# Human right ventricular myocardium in heart failure with and without right ventricular dysfunction, compared with non-failing hearts

Right ventricular muscle was sampled from explanted hearts of men with advanced heart failure with reduced ejection fraction, grouped by severe versus preserved right ventricular function measured by echocardiography before transplantation. Non-failing tissue came from donor hearts that were not used for transplantation. Right ventricular dysfunction in this setting is linked to poor prognosis and to remodeling of the extracellular matrix.

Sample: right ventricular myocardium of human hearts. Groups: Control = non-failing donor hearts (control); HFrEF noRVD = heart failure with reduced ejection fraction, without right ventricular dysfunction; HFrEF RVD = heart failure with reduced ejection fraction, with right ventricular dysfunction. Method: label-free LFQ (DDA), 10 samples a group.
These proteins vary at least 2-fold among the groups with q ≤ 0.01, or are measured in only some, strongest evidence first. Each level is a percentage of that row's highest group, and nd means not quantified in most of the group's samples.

  MYH11 Myosin-11: Control = <1, HFrEF noRVD = 16, HFrEF RVD = 100
  POSTN Periostin: Control = 3, HFrEF noRVD = 17, HFrEF RVD = 100
  HMGCS2 Hydroxymethylglutaryl-CoA synthase, mitochondrial: Control = 100, HFrEF noRVD = 4, HFrEF RVD = nd
  APOA4 Apolipoprotein A-IV: Control = 15, HFrEF noRVD = 100, HFrEF RVD = 93
  LAMA2 Laminin subunit alpha-2: Control = 100, HFrEF noRVD = 28, HFrEF RVD = 30
  PLG Plasminogen: Control = 13, HFrEF noRVD = 73, HFrEF RVD = 100
  ABAT 4-aminobutyrate aminotransferase, mitochondrial: Control = 14, HFrEF noRVD = 73, HFrEF RVD = 100
  TUBB6 Tubulin beta-6 chain: Control = 25, HFrEF noRVD = 86, HFrEF RVD = 100
  ART3 Ecto-ADP-ribosyltransferase 3: Control = 100, HFrEF noRVD = 20, HFrEF RVD = 8
  SELENBP1 Methanethiol oxidase: Control = 100, HFrEF noRVD = 47, HFrEF RVD = 31
  ANKRD1 Ankyrin repeat domain-containing protein 1: Control = 25, HFrEF noRVD = 91, HFrEF RVD = 100
  MFAP4 Microfibril-associated glycoprotein 4: Control = 21, HFrEF noRVD = 34, HFrEF RVD = 100
  FHL1 Four and a half LIM domains protein 1: Control = 31, HFrEF noRVD = 100, HFrEF RVD = 98
  ACTA1 Actin, alpha skeletal muscle: Control = 20, HFrEF noRVD = 100, HFrEF RVD = 90
  TUBA1A Tubulin alpha-1A chain: Control = 38, HFrEF noRVD = 80, HFrEF RVD = 100
  LAMB1 Laminin subunit beta-1: Control = 100, HFrEF noRVD = 35, HFrEF RVD = 35
  LAMC1 Laminin subunit gamma-1: Control = 100, HFrEF noRVD = 38, HFrEF RVD = 38
  CA3 Carbonic anhydrase 3: Control = 18, HFrEF noRVD = 64, HFrEF RVD = 100
  TUBB Tubulin beta chain: Control = 35, HFrEF noRVD = 93, HFrEF RVD = 100
  FLNC Filamin-C: Control = 26, HFrEF noRVD = 100, HFrEF RVD = 74
  INPP4B Inositol polyphosphate 4-phosphatase type II: Control = 23, HFrEF noRVD = 78, HFrEF RVD = 100
  LPL Lipoprotein lipase: Control = 17, HFrEF noRVD = 100, HFrEF RVD = 53
  MYH9 Myosin-9: Control = 28, HFrEF noRVD = 80, HFrEF RVD = 100
  CAMK2B Calcium/calmodulin-dependent protein kinase type II subunit beta: Control = 28, HFrEF noRVD = 100, HFrEF RVD = 96
  TUBB8 Tubulin beta-8 chain: Control = 28, HFrEF noRVD = 86, HFrEF RVD = 100
  TUBA4A Tubulin alpha-4A chain: Control = 31, HFrEF noRVD = 76, HFrEF RVD = 100
  LBP Lipopolysaccharide-binding protein: Control = 100, HFrEF noRVD = 24, HFrEF RVD = 40
  ARHGAP1 Rho GTPase-activating protein 1: Control = 35, HFrEF noRVD = 86, HFrEF RVD = 100
  MYL9 Myosin regulatory light polypeptide 9: Control = 24, HFrEF noRVD = 68, HFrEF RVD = 100
  MYOF Myoferlin: Control = 24, HFrEF noRVD = 43, HFrEF RVD = 100
  ADSS1 Adenylosuccinate synthetase isozyme 1: Control = 100, HFrEF noRVD = 54, HFrEF RVD = 41
  DNAJA4 DnaJ homolog subfamily A member 4: Control = 39, HFrEF noRVD = 93, HFrEF RVD = 100
  TUBB4B Tubulin beta-4B chain: Control = 43, HFrEF noRVD = 87, HFrEF RVD = 100
  CKM Creatine kinase M-type: Control = 100, HFrEF noRVD = 55, HFrEF RVD = 47
  NID1 Nidogen-1: Control = 100, HFrEF noRVD = 40, HFrEF RVD = 44
  MYL6 Myosin light polypeptide 6: Control = 40, HFrEF noRVD = 75, HFrEF RVD = 100
  PYGM Glycogen phosphorylase, muscle form: Control = 100, HFrEF noRVD = 52, HFrEF RVD = 42
  MFGE8 Lactadherin: Control = 41, HFrEF noRVD = 52, HFrEF RVD = 100
  PDK4 [Pyruvate dehydrogenase (acetyl-transferring)] kinase isozyme 4, mitochondrial: Control = 100, HFrEF noRVD = 35, HFrEF RVD = 26
  AKT1 RAC-alpha serine/threonine-protein kinase: Control = 44, HFrEF noRVD = 79, HFrEF RVD = 100
  CD14 Monocyte differentiation antigen CD14: Control = 100, HFrEF noRVD = 33, HFrEF RVD = 47
  GSN Gelsolin: Control = 40, HFrEF noRVD = 80, HFrEF RVD = 100
  HSPA2 Heat shock-related 70 kDa protein 2: Control = 30, HFrEF noRVD = 59, HFrEF RVD = 100
  VCL Vinculin: Control = 44, HFrEF noRVD = 70, HFrEF RVD = 100
  PDLIM3 PDZ and LIM domain protein 3: Control = 38, HFrEF noRVD = 81, HFrEF RVD = 100
  CSRP3 Cysteine and glycine-rich protein 3: Control = 42, HFrEF noRVD = 100, HFrEF RVD = 100
  OGDHL 2-oxoglutarate dehydrogenase-like, mitochondrial: Control = 29, HFrEF noRVD = 43, HFrEF RVD = 100
  ACSS3 Acyl-CoA synthetase short-chain family member 3, mitochondrial: Control = 100, HFrEF noRVD = 65, HFrEF RVD = 48
  GNAO1 Guanine nucleotide-binding protein G(o) subunit alpha: Control = 100, HFrEF noRVD = 42, HFrEF RVD = 37
  CHMP4B Charged multivesicular body protein 4b: Control = 46, HFrEF noRVD = 95, HFrEF RVD = 100
  HSPB3 Heat shock protein beta-3: Control = 37, HFrEF noRVD = 67, HFrEF RVD = 100
  HSPB6 Heat shock protein beta-6: Control = 46, HFrEF noRVD = 97, HFrEF RVD = 100
  GFM2 Ribosome-releasing factor 2, mitochondrial: Control = 44, HFrEF noRVD = 83, HFrEF RVD = 100
  CRYAB Alpha-crystallin B chain: Control = 37, HFrEF noRVD = 100, HFrEF RVD = 86
  PTER N-acetyltaurine hydrolase: Control = 100, HFrEF noRVD = 61, HFrEF RVD = 49
  GPT Alanine aminotransferase 1: Control = 100, HFrEF noRVD = 67, HFrEF RVD = 48
  PDLIM1 PDZ and LIM domain protein 1: Control = 44, HFrEF noRVD = 92, HFrEF RVD = 100
  PGAM2 Phosphoglycerate mutase 2: Control = 100, HFrEF noRVD = 58, HFrEF RVD = 45
  DDAH1 N(G),N(G)-dimethylarginine dimethylaminohydrolase 1: Control = 42, HFrEF noRVD = 67, HFrEF RVD = 100
  AAMDC Mth938 domain-containing protein: Control = 100, HFrEF noRVD = 61, HFrEF RVD = 36
  MEMO1 Protein MEMO1: Control = 41, HFrEF noRVD = 77, HFrEF RVD = 100
  HNRNPM Heterogeneous nuclear ribonucleoprotein M: Control = 50, HFrEF noRVD = 93, HFrEF RVD = 100
  ENDOD1 Endonuclease domain-containing 1 protein: Control = 46, HFrEF noRVD = 61, HFrEF RVD = 100
  NUDT4/NUDT4B/NUDT11/… Diphosphoinositol polyphosphate phosphohydrolase 2: Control = 100, HFrEF noRVD = 46, HFrEF RVD = 56
  GALK1 Galactokinase: Control = 100, HFrEF noRVD = 59, HFrEF RVD = 46
  MYOZ2 Myozenin-2: Control = 100, HFrEF noRVD = 71, HFrEF RVD = 43
  LGALS3BP Galectin-3-binding protein: Control = 100, HFrEF noRVD = 62, HFrEF RVD = 49
  HSPB1 Heat shock protein beta-1: Control = 46, HFrEF noRVD = 100, HFrEF RVD = 98
  NIPSNAP1 Protein NipSnap homolog 1: Control = 48, HFrEF noRVD = 78, HFrEF RVD = 100
  UCHL1 Ubiquitin carboxyl-terminal hydrolase isozyme L1: Control = 47, HFrEF noRVD = 38, HFrEF RVD = 100
  LGALS1 Galectin-1: Control = 100, HFrEF noRVD = 65, HFrEF RVD = 47
  PGLYRP2 N-acetylmuramoyl-L-alanine amidase: Control = 42, HFrEF noRVD = 69, HFrEF RVD = 100
  CLTC Clathrin heavy chain 1: Control = 48, HFrEF noRVD = 84, HFrEF RVD = 100
  BCO2 Carotenoid-cleaving dioxygenase, mitochondrial: Control = 100, HFrEF noRVD = 67, HFrEF RVD = 41
  CDH13 Cadherin-13: Control = 100, HFrEF noRVD = 54, HFrEF RVD = 50
  TUBB4A Tubulin beta-4A chain: Control = 42, HFrEF noRVD = 93, HFrEF RVD = 100
  LRG1 Leucine-rich alpha-2-glycoprotein: Control = 100, HFrEF noRVD = 43, HFrEF RVD = 48
  CAMK2D Calcium/calmodulin-dependent protein kinase type II subunit delta: Control = 48, HFrEF noRVD = 100, HFrEF RVD = 84
  PRELP Prolargin: Control = 49, HFrEF noRVD = 47, HFrEF RVD = 100
  TUBB2B Tubulin beta-2B chain: Control = 48, HFrEF noRVD = 91, HFrEF RVD = 100
  MRC1 Macrophage mannose receptor 1: Control = 100, HFrEF noRVD = 48, HFrEF RVD = 50

Periostin, MFAP4, myoferlin and smooth-muscle myosin MYH11 peak in ventricles with right-sided dysfunction, pointing to fibrotic matrix remodeling and possibly more vascular or myofibroblast content. Donor hearts are highest in laminins, the ketogenic enzyme HMGCS2 and lipopolysaccharide-binding protein, which may reflect the metabolic and inflammatory state of brain-dead donors rather than healthy myocardium. The patients with dysfunction also had lower left ventricular ejection fraction and faster disease progression, so part of the difference may reflect overall severity.